Total proteome of human BL-2 Burkitt lymphoma cells after B cell receptor stimulation with kinase inhibitors

BL-2 Burkitt lymphoma cells were pretreated for 3 h with solvent (DMSO) or with an inhibitor of p38 MAPK (SB203580), PI3K (BKM120) or mTORC1 (rapamycin). They were then stimulated for 30 min with goat anti-IgM F(ab')2 fragments, which crosslink the B cell receptor and set off its downstream kinase cascades; unstimulated DMSO-treated cells served as the control. Total protein levels were compared across the five conditions, alongside a parallel phosphoproteome.

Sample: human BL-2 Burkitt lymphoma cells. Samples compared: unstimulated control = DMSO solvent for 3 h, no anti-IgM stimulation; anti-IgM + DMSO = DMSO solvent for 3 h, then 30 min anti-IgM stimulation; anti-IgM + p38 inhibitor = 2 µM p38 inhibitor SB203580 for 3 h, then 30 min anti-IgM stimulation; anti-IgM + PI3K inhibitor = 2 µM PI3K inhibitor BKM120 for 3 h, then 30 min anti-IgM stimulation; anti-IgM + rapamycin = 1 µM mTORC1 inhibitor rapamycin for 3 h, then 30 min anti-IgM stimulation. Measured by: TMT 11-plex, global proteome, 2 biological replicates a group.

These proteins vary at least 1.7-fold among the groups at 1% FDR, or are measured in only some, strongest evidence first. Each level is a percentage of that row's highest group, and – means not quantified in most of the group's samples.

Gene	Protein id	Protein	unstimulated control	anti-IgM + DMSO	anti-IgM + p38 inhibitor	anti-IgM + PI3K inhibitor	anti-IgM + rapamycin
EGR1	P18146	Early growth response protein 1	28	88	95	86	100
FOSB	P53539	Protein FosB	28	82	82	89	100
FOS	P01100	Protein c-Fos	29	97	91	92	100
RPS27	P42677	Small ribosomal subunit protein eS27	100	81	85	55	44

Few proteins differ between conditions, as expected over such a short stimulation. The immediate-early transcription factors EGR1, FOS and FOSB sit near 28% of their maximum in unstimulated cells and are high in every anti-IgM group, including the PI3K-, p38- and mTORC1-inhibited ones. This pattern fits rapid induction by receptor signalling that none of these inhibitors blocks.